# Protein levels in sugarcane SP80-3280 leaf rolls and during 21 days of 2,4-D callus induction [1-108 of 869]

Sugarcane (cultivar SP80-3280) immature leaf rolls were sampled intact at day 0. Slices of the same tissue were then cultured in the dark on medium with the synthetic auxin 2,4-D and sampled after 7, 14 and 21 days, as embryogenic callus formed. The series follows how the protein content changes as differentiated leaf cells are reprogrammed toward callus.

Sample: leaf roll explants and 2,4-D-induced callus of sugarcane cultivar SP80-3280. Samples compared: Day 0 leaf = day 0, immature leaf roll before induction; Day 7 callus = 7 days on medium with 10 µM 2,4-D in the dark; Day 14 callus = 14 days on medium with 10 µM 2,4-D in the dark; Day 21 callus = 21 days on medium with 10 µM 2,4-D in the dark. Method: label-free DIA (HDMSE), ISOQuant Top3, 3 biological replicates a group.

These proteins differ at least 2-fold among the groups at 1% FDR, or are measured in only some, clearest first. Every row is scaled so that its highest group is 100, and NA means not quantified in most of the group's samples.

{"Gene or accession": "Sspon.05G0034560-1C", "Protein": "alcohol dehydrogenase 2", "Day 0 leaf": "<1", "Day 7 callus": 36, "Day 14 callus": 74, "Day 21 callus": 100}
{"Gene or accession": "Sspon.07G0013110-1T", "Protein": "glutathione S-transferase 4", "Day 0 leaf": 1, "Day 7 callus": 90, "Day 14 callus": 100, "Day 21 callus": 69}
{"Gene or accession": "Sspon.02G0052850-1C", "Protein": "patatin-like protein 1", "Day 0 leaf": "<1", "Day 7 callus": 18, "Day 14 callus": 94, "Day 21 callus": 100}
{"Gene or accession": "Sspon.03G0042170-1C", "Protein": "1-aminocyclopropane-1-carboxylate oxidase 1", "Day 0 leaf": 2, "Day 7 callus": 87, "Day 14 callus": 90, "Day 21 callus": 100}
{"Gene or accession": "Sspon.07G0005790-1A", "Protein": "pyruvate decarboxylase 1", "Day 0 leaf": 2, "Day 7 callus": 100, "Day 14 callus": 84, "Day 21 callus": 54}
{"Gene or accession": "Sspon.06G0016650-1T", "Protein": "xylanase inhibitor protein 2-like", "Day 0 leaf": 1, "Day 7 callus": 54, "Day 14 callus": 100, "Day 21 callus": 72}
{"Gene or accession": "Sspon.07G0012310-1A", "Protein": "cysteine-rich repeat secretory protein 55", "Day 0 leaf": 3, "Day 7 callus": 10, "Day 14 callus": 89, "Day 21 callus": 100}
{"Gene or accession": "Sspon.05G0009630-1A", "Protein": "MLP-like protein 423", "Day 0 leaf": 100, "Day 7 callus": "<1", "Day 14 callus": "NA", "Day 21 callus": "NA"}
{"Gene or accession": "Sspon.02G0025580-1T", "Protein": "probable aldo-keto reductase 3", "Day 0 leaf": 2, "Day 7 callus": 90, "Day 14 callus": 98, "Day 21 callus": 100}
{"Gene or accession": "Sspon.01G0004730-3D", "Protein": "aspartyl protease 25", "Day 0 leaf": 100, "Day 7 callus": 12, "Day 14 callus": "NA", "Day 21 callus": 1}
{"Gene or accession": "Sspon.07G0033940-1C", "Protein": "fasciclin-like arabinogalactan protein 6", "Day 0 leaf": 100, "Day 7 callus": 2, "Day 14 callus": 1, "Day 21 callus": "NA"}
{"Gene or accession": "Sspon.01G0009220-1P", "Protein": "Cationic peroxidase 1", "Day 0 leaf": 1, "Day 7 callus": 51, "Day 14 callus": 44, "Day 21 callus": 100}
{"Gene or accession": "Sspon.02G0002610-2B", "Protein": "Peroxidase 2", "Day 0 leaf": 6, "Day 7 callus": 4, "Day 14 callus": 70, "Day 21 callus": 100}
{"Gene or accession": "Sspon.02G0054580-1C", "Protein": "unnamed protein product", "Day 0 leaf": 100, "Day 7 callus": 16, "Day 14 callus": 6, "Day 21 callus": 2}
{"Gene or accession": "Sspon.04G0008670-1P", "Protein": "chitinase B", "Day 0 leaf": 2, "Day 7 callus": 39, "Day 14 callus": 77, "Day 21 callus": 100}
{"Gene or accession": "Sspon.08G0003190-2B", "Protein": "cysteine protease Mir1", "Day 0 leaf": 1, "Day 7 callus": 8, "Day 14 callus": 52, "Day 21 callus": 100}
{"Gene or accession": "Sspon.01G0017210-1A", "Protein": "alanine aminotransferase 2", "Day 0 leaf": 2, "Day 7 callus": 99, "Day 14 callus": 100, "Day 21 callus": 74}
{"Gene or accession": "Sspon.05G0012830-1A", "Protein": "4-sulfomuconolactone hydrolase", "Day 0 leaf": 100, "Day 7 callus": 24, "Day 14 callus": 11, "Day 21 callus": 2}
{"Gene or accession": "Sspon.02G0001850-1A", "Protein": "Aspartyl protease 25", "Day 0 leaf": 100, "Day 7 callus": 9, "Day 14 callus": 3, "Day 21 callus": "NA"}
{"Gene or accession": "Sspon.01G0042790-1B", "Protein": "Alanine aminotransferase 2", "Day 0 leaf": 4, "Day 7 callus": 74, "Day 14 callus": 100, "Day 21 callus": 89}
{"Gene or accession": "Sspon.02G0002640-1A", "Protein": "peroxidase 2-like", "Day 0 leaf": 6, "Day 7 callus": 3, "Day 14 callus": 51, "Day 21 callus": 100}
{"Gene or accession": "Sspon.01G0060870-1D", "Protein": "Peroxidase 2", "Day 0 leaf": 8, "Day 7 callus": 5, "Day 14 callus": 68, "Day 21 callus": 100}
{"Gene or accession": "Sspon.06G0027590-1B", "Protein": "basic 7S globulin", "Day 0 leaf": 4, "Day 7 callus": 73, "Day 14 callus": 100, "Day 21 callus": 52}
{"Gene or accession": "Sspon.04G0005750-1A", "Protein": "60S ribosomal protein L12-1", "Day 0 leaf": 100, "Day 7 callus": 19, "Day 14 callus": 7, "Day 21 callus": 9}
{"Gene or accession": "Sspon.07G0018170-1A", "Protein": "non-specific lipid-transfer protein 3-like", "Day 0 leaf": 100, "Day 7 callus": 14, "Day 14 callus": 2, "Day 21 callus": "NA"}
{"Gene or accession": "Sspon.06G0016170-1P", "Protein": "GDP-mannose 3,5-epimerase 2", "Day 0 leaf": 8, "Day 7 callus": 29, "Day 14 callus": 87, "Day 21 callus": 100}
{"Gene or accession": "Sspon.05G0016040-1P", "Protein": "Alcohol dehydrogenase 1", "Day 0 leaf": 6, "Day 7 callus": 73, "Day 14 callus": 100, "Day 21 callus": 94}
{"Gene or accession": "Sspon.01G0042790-2C", "Protein": "Alanine aminotransferase 2", "Day 0 leaf": 2, "Day 7 callus": 23, "Day 14 callus": 59, "Day 21 callus": 100}
{"Gene or accession": "Sspon.07G0011420-4D", "Protein": "NADP-dependent malic enzyme, chloroplastic-like", "Day 0 leaf": 6, "Day 7 callus": 62, "Day 14 callus": 72, "Day 21 callus": 100}
{"Gene or accession": "Sspon.05G0016040-3C", "Protein": "alcohol dehydrogenase 1", "Day 0 leaf": 5, "Day 7 callus": 94, "Day 14 callus": 100, "Day 21 callus": 98}
{"Gene or accession": "Sspon.01G0029750-1A", "Protein": "probable glutathione S-transferase GSTU1", "Day 0 leaf": 3, "Day 7 callus": 56, "Day 14 callus": 74, "Day 21 callus": 100}
{"Gene or accession": "Sspon.07G0010420-1A", "Protein": "superoxide dismutase", "Day 0 leaf": "NA", "Day 7 callus": 5, "Day 14 callus": 61, "Day 21 callus": 100}
{"Gene or accession": "Sspon.02G0021670-1A", "Protein": "ricin-like", "Day 0 leaf": 100, "Day 7 callus": 25, "Day 14 callus": 9, "Day 21 callus": 5}
{"Gene or accession": "Sspon.01G0013800-1P", "Protein": "glutathione transferase14", "Day 0 leaf": 100, "Day 7 callus": 25, "Day 14 callus": 11, "Day 21 callus": 5}
{"Gene or accession": "Sspon.06G0007580-2B", "Protein": "pyrophosphate--fructose 6-phosphate 1-phosphotransferase subunit alpha-like", "Day 0 leaf": 5, "Day 7 callus": 23, "Day 14 callus": 100, "Day 21 callus": 18}
{"Gene or accession": "Sspon.03G0018310-2B", "Protein": "isoflavone reductase homolog IRL", "Day 0 leaf": 100, "Day 7 callus": 16, "Day 14 callus": 13, "Day 21 callus": 6}
{"Gene or accession": "Sspon.03G0025980-1B", "Protein": "cationic peroxidase SPC4-like", "Day 0 leaf": 4, "Day 7 callus": 100, "Day 14 callus": 97, "Day 21 callus": 62}
{"Gene or accession": "Sspon.02G0042810-1B", "Protein": "serine carboxypeptidase 2-like", "Day 0 leaf": 5, "Day 7 callus": 100, "Day 14 callus": 87, "Day 21 callus": 64}
{"Gene or accession": "Sspon.04G0008080-1A", "Protein": "adenosine kinase 2", "Day 0 leaf": 7, "Day 7 callus": 100, "Day 14 callus": 82, "Day 21 callus": 41}
{"Gene or accession": "Sspon.04G0023800-1B", "Protein": "probable phospholipid hydroperoxide glutathione peroxidase", "Day 0 leaf": 100, "Day 7 callus": 30, "Day 14 callus": 10, "Day 21 callus": 7}
{"Gene or accession": "Sspon.08G0002660-3C", "Protein": "peroxidase 16-like", "Day 0 leaf": 6, "Day 7 callus": 100, "Day 14 callus": 63, "Day 21 callus": 60}
{"Gene or accession": "Sspon.05G0009290-3D", "Protein": "glycerophosphodiester phosphodiesterase GDPDL3", "Day 0 leaf": 100, "Day 7 callus": 20, "Day 14 callus": 7, "Day 21 callus": 10}
{"Gene or accession": "Sspon.02G0002490-1A", "Protein": "peroxidase 2-like", "Day 0 leaf": 9, "Day 7 callus": 5, "Day 14 callus": "NA", "Day 21 callus": 100}
{"Gene or accession": "Sspon.08G0019340-1B", "Protein": "probable GDP-L-fucose synthase 1", "Day 0 leaf": 9, "Day 7 callus": 12, "Day 14 callus": 62, "Day 21 callus": 100}
{"Gene or accession": "Sspon.01G0030800-1A", "Protein": "predicted protein", "Day 0 leaf": 100, "Day 7 callus": 43, "Day 14 callus": 7, "Day 21 callus": 11}
{"Gene or accession": "Sspon.07G0018180-1A", "Protein": "phospholipid transfer protein 1", "Day 0 leaf": 100, "Day 7 callus": 53, "Day 14 callus": 13, "Day 21 callus": 9}
{"Gene or accession": "Sspon.02G0054570-2D", "Protein": "unnamed protein product", "Day 0 leaf": 100, "Day 7 callus": 14, "Day 14 callus": 11, "Day 21 callus": 4}
{"Gene or accession": "Sspon.02G0044310-3D", "Protein": "purple acid phosphatase 2-like", "Day 0 leaf": 5, "Day 7 callus": 71, "Day 14 callus": 100, "Day 21 callus": 93}
{"Gene or accession": "Sspon.08G0030590-1D", "Protein": "aspartyl protease family protein At5g10770", "Day 0 leaf": 100, "Day 7 callus": 33, "Day 14 callus": 15, "Day 21 callus": 6}
{"Gene or accession": "Sspon.03G0015020-3C", "Protein": "peroxidase 1-like", "Day 0 leaf": 6, "Day 7 callus": 77, "Day 14 callus": 85, "Day 21 callus": 100}
{"Gene or accession": "Sspon.05G0024110-1B", "Protein": "cortical cell-delineating protein precursor", "Day 0 leaf": 100, "Day 7 callus": 56, "Day 14 callus": 30, "Day 21 callus": 8}
{"Gene or accession": "Sspon.03G0024840-3C", "Protein": "40S ribosomal protein S15a-1-like", "Day 0 leaf": 100, "Day 7 callus": 46, "Day 14 callus": 21, "Day 21 callus": 4}
{"Gene or accession": "Sspon.04G0008860-1A", "Protein": "Glyceraldehyde-3-phosphate dehydrogenase 3, cytosolic", "Day 0 leaf": 11, "Day 7 callus": 64, "Day 14 callus": 82, "Day 21 callus": 100}
{"Gene or accession": "Sspon.01G0027980-1A", "Protein": "alcohol dehydrogenase 1 isoform X1", "Day 0 leaf": 9, "Day 7 callus": 93, "Day 14 callus": 100, "Day 21 callus": 79}
{"Gene or accession": "Sspon.01G0047020-1B", "Protein": "basic blue protein-like", "Day 0 leaf": 100, "Day 7 callus": 20, "Day 14 callus": 5, "Day 21 callus": "NA"}
{"Gene or accession": "Sspon.04G0016410-1A", "Protein": "cinnamyl alcohol dehydrogenase", "Day 0 leaf": 100, "Day 7 callus": 20, "Day 14 callus": 7, "Day 21 callus": "NA"}
{"Gene or accession": "Sspon.02G0021670-3C", "Protein": "ricin-like", "Day 0 leaf": 100, "Day 7 callus": 21, "Day 14 callus": 10, "Day 21 callus": 9}
{"Gene or accession": "Sspon.02G0032070-1A", "Protein": "cationic peroxidase SPC4-like", "Day 0 leaf": 11, "Day 7 callus": 100, "Day 14 callus": 99, "Day 21 callus": 86}
{"Gene or accession": "Sspon.01G0027970-2D", "Protein": "alcohol dehydrogenase 1 isoform X1", "Day 0 leaf": 5, "Day 7 callus": 72, "Day 14 callus": 100, "Day 21 callus": 67}
{"Gene or accession": "Sspon.01G0001970-1A", "Protein": "glutathione S-transferase F11", "Day 0 leaf": 100, "Day 7 callus": 30, "Day 14 callus": 19, "Day 21 callus": 8}
{"Gene or accession": "Sspon.04G0011700-1A", "Protein": "peroxidase 2-like", "Day 0 leaf": 8, "Day 7 callus": 15, "Day 14 callus": 44, "Day 21 callus": 100}
{"Gene or accession": "Sspon.07G0018170-2B", "Protein": "non-specific lipid-transfer protein 3-like", "Day 0 leaf": 100, "Day 7 callus": 48, "Day 14 callus": 20, "Day 21 callus": 7}
{"Gene or accession": "Sspon.01G0038840-1B", "Protein": "Imidazole glycerol phosphate synthase hisHF", "Day 0 leaf": 12, "Day 7 callus": 43, "Day 14 callus": 74, "Day 21 callus": 100}
{"Gene or accession": "Sspon.03G0006750-2B", "Protein": "probable glutamate carboxypeptidase LAMP1", "Day 0 leaf": 100, "Day 7 callus": 69, "Day 14 callus": 48, "Day 21 callus": 6}
{"Gene or accession": "Sspon.01G0032830-2B", "Protein": "glutathione S-transferase GSTF2", "Day 0 leaf": 100, "Day 7 callus": 73, "Day 14 callus": 28, "Day 21 callus": 5}
{"Gene or accession": "Sspon.07G0004670-2B", "Protein": "NAD(P)H dehydrogenase (quinone) FQR1-like", "Day 0 leaf": 100, "Day 7 callus": 12, "Day 14 callus": 14, "Day 21 callus": 17}
{"Gene or accession": "Sspon.01G0026180-1A", "Protein": "microsomal glutathione S-transferase 3-like", "Day 0 leaf": 7, "Day 7 callus": 36, "Day 14 callus": 72, "Day 21 callus": 100}
{"Gene or accession": "Sspon.07G0004060-1A", "Protein": "chaperone protein ClpB1", "Day 0 leaf": 100, "Day 7 callus": 7, "Day 14 callus": 7, "Day 21 callus": 17}
{"Gene or accession": "Sspon.01G0002000-2D", "Protein": "glutathione S-transferase F8, chloroplastic-like", "Day 0 leaf": 100, "Day 7 callus": 23, "Day 14 callus": 9, "Day 21 callus": "NA"}
{"Gene or accession": "Sspon.06G0029640-1C", "Protein": "phosphoenolpyruvate carboxylase 2-like", "Day 0 leaf": 100, "Day 7 callus": 19, "Day 14 callus": 9, "Day 21 callus": 19}
{"Gene or accession": "Sspon.06G0017120-2C", "Protein": "patatin-like protein 1", "Day 0 leaf": 9, "Day 7 callus": 37, "Day 14 callus": 85, "Day 21 callus": 100}
{"Gene or accession": "Sspon.02G0021670-4D", "Protein": "ricin-like", "Day 0 leaf": 100, "Day 7 callus": 23, "Day 14 callus": 9, "Day 21 callus": "NA"}
{"Gene or accession": "Sspon.04G0014930-1P", "Protein": "elongation factor 1-gamma 3", "Day 0 leaf": 100, "Day 7 callus": 12, "Day 14 callus": "NA", "Day 21 callus": 15}
{"Gene or accession": "Sspon.06G0016210-2C", "Protein": "DJ-1 protein homolog E-like", "Day 0 leaf": 9, "Day 7 callus": 11, "Day 14 callus": 68, "Day 21 callus": 100}
{"Gene or accession": "Sspon.07G0016970-1A", "Protein": "putative disease resistance RPP13-like protein 3", "Day 0 leaf": 10, "Day 7 callus": 100, "Day 14 callus": 80, "Day 21 callus": 46}
{"Gene or accession": "Sspon.04G0014460-2B", "Protein": "peroxidase P7-like", "Day 0 leaf": 100, "Day 7 callus": 45, "Day 14 callus": 22, "Day 21 callus": 11}
{"Gene or accession": "Sspon.06G0007740-1A", "Protein": "aminoaldehyde dehydrogenase 1b", "Day 0 leaf": 11, "Day 7 callus": 37, "Day 14 callus": 44, "Day 21 callus": 100}
{"Gene or accession": "Sspon.05G0004990-1A", "Protein": "fasciclin-like arabinogalactan protein 8", "Day 0 leaf": 100, "Day 7 callus": 31, "Day 14 callus": 16, "Day 21 callus": 11}
{"Gene or accession": "Sspon.07G0017570-1A", "Protein": "V-type proton ATPase subunit C", "Day 0 leaf": 100, "Day 7 callus": 5, "Day 14 callus": 19, "Day 21 callus": "NA"}
{"Gene or accession": "Sspon.04G0008880-1A", "Protein": "glucose-6-phosphate 1-dehydrogenase, cytoplasmic isoform-like", "Day 0 leaf": 15, "Day 7 callus": 100, "Day 14 callus": 99, "Day 21 callus": 53}
{"Gene or accession": "Sspon.07G0025120-1B", "Protein": "probable glucan 1,3-beta-glucosidase A isoform X1", "Day 0 leaf": 100, "Day 7 callus": 8, "Day 14 callus": 10, "Day 21 callus": "NA"}
{"Gene or accession": "Sspon.07G0025830-1B", "Protein": "germin-like protein 8-14", "Day 0 leaf": 100, "Day 7 callus": 14, "Day 14 callus": 5, "Day 21 callus": 8}
{"Gene or accession": "Sspon.02G0012850-3C", "Protein": "glutathione transferase GST 23", "Day 0 leaf": 11, "Day 7 callus": 50, "Day 14 callus": 100, "Day 21 callus": 93}
{"Gene or accession": "Sspon.06G0027590-2C", "Protein": "basic 7S globulin", "Day 0 leaf": 8, "Day 7 callus": 72, "Day 14 callus": 96, "Day 21 callus": 100}
{"Gene or accession": "Sspon.02G0009250-2B", "Protein": "endoglucanase 24", "Day 0 leaf": 100, "Day 7 callus": 10, "Day 14 callus": "NA", "Day 21 callus": "NA"}
{"Gene or accession": "Sspon.08G0009190-4D", "Protein": "peroxidase 1-like", "Day 0 leaf": "NA", "Day 7 callus": 9, "Day 14 callus": 92, "Day 21 callus": 100}
{"Gene or accession": "Sspon.03G0020430-4D", "Protein": "triosephosphate isomerase, cytosolic", "Day 0 leaf": 100, "Day 7 callus": 27, "Day 14 callus": 16, "Day 21 callus": 40}
{"Gene or accession": "Sspon.05G0029720-1B", "Protein": "RNA-binding protein FUS", "Day 0 leaf": 100, "Day 7 callus": 47, "Day 14 callus": 8, "Day 21 callus": 10}
{"Gene or accession": "Sspon.03G0002980-1A", "Protein": "triosephosphate isomerase, cytosolic-like", "Day 0 leaf": 15, "Day 7 callus": 72, "Day 14 callus": 100, "Day 21 callus": 75}
{"Gene or accession": "Sspon.05G0019670-4D", "Protein": "pyruvate kinase 1, cytosolic", "Day 0 leaf": 15, "Day 7 callus": 67, "Day 14 callus": 100, "Day 21 callus": 67}
{"Gene or accession": "Sspon.02G0036200-1B", "Protein": "chlorophyll a-b binding protein 1, chloroplastic", "Day 0 leaf": 100, "Day 7 callus": 26, "Day 14 callus": 18, "Day 21 callus": 5}
{"Gene or accession": "Sspon.02G0032530-2B", "Protein": "ATPase 11 plasma membrane-type-related", "Day 0 leaf": 100, "Day 7 callus": 36, "Day 14 callus": 29, "Day 21 callus": 7}
{"Gene or accession": "Sspon.01G0003170-3C", "Protein": "phosphoserine aminotransferase 1, chloroplastic-like", "Day 0 leaf": 12, "Day 7 callus": 56, "Day 14 callus": 100, "Day 21 callus": 59}
{"Gene or accession": "Sspon.01G0004730-1A", "Protein": "aspartyl protease 25", "Day 0 leaf": 100, "Day 7 callus": 15, "Day 14 callus": 10, "Day 21 callus": 15}
{"Gene or accession": "Sspon.08G0007750-1P", "Protein": "peroxidase P7-like", "Day 0 leaf": 12, "Day 7 callus": 100, "Day 14 callus": 68, "Day 21 callus": 33}
{"Gene or accession": "Sspon.01G0007740-1A", "Protein": "probable inactive receptor kinase At1g48480", "Day 0 leaf": 100, "Day 7 callus": 24, "Day 14 callus": 18, "Day 21 callus": 13}
{"Gene or accession": "Sspon.05G0007010-1A", "Protein": "phenylalanine ammonia-lyase", "Day 0 leaf": 100, "Day 7 callus": 24, "Day 14 callus": 13, "Day 21 callus": 11}
{"Gene or accession": "Sspon.07G0016560-1A", "Protein": "stem-specific protein TSJT1-like", "Day 0 leaf": 13, "Day 7 callus": 38, "Day 14 callus": 91, "Day 21 callus": 100}
{"Gene or accession": "Sspon.04G0006840-1T", "Protein": "14 kDa proline-rich protein DC2.15-like", "Day 0 leaf": 100, "Day 7 callus": 14, "Day 14 callus": 9, "Day 21 callus": 8}
{"Gene or accession": "Sspon.03G0022430-2B", "Protein": "17.5 kDa class II heat shock protein-like", "Day 0 leaf": 100, "Day 7 callus": 8, "Day 14 callus": 10, "Day 21 callus": 5}
{"Gene or accession": "Sspon.01G0024520-3C", "Protein": "5-methyltetrahydropteroyltriglutamate--homocysteine methyltransferase 1", "Day 0 leaf": 100, "Day 7 callus": 23, "Day 14 callus": 19, "Day 21 callus": 14}
{"Gene or accession": "Sspon.01G0051970-1C", "Protein": "heat shock cognate 70 kDa protein 2", "Day 0 leaf": 100, "Day 7 callus": 31, "Day 14 callus": 25, "Day 21 callus": 16}
{"Gene or accession": "Sspon.08G0021760-2C", "Protein": "pyrophosphate--fructose 6-phosphate 1-phosphotransferase subunit beta-like", "Day 0 leaf": 16, "Day 7 callus": 61, "Day 14 callus": 88, "Day 21 callus": 100}
{"Gene or accession": "Sspon.05G0018690-1A", "Protein": "Abscisic stress ripening protein", "Day 0 leaf": 100, "Day 7 callus": 25, "Day 14 callus": 22, "Day 21 callus": 15}
{"Gene or accession": "Sspon.01G0032460-1A", "Protein": "Late embryogenesis abundant protein group 2", "Day 0 leaf": 60, "Day 7 callus": 100, "Day 14 callus": 11, "Day 21 callus": "NA"}
{"Gene or accession": "Sspon.03G0003670-4D", "Protein": "nonspecific lipid-transfer protein precursor", "Day 0 leaf": 100, "Day 7 callus": 20, "Day 14 callus": 14, "Day 21 callus": 10}
{"Gene or accession": "Sspon.01G0001990-1A", "Protein": "Glutathione S-transferase F8, chloroplastic", "Day 0 leaf": 100, "Day 7 callus": 32, "Day 14 callus": 18, "Day 21 callus": 15}
{"Gene or accession": "Sspon.06G0010980-2B", "Protein": "caffeic acid 3-O-Methyltransferase", "Day 0 leaf": 100, "Day 7 callus": 49, "Day 14 callus": 12, "Day 21 callus": 9}

Alcohol dehydrogenase 2 climbs steadily to its highest level at day 21, and several class III peroxidases peak late. In contrast, chlorophyll a-b binding protein M9, fasciclin-like arabinogalactan protein 6 and MLP-like protein 423 are highest in the leaf roll. Day 0 is whole leaf roll rather than cut explants, so wounding and culture effects are mixed in with the response to 2,4-D.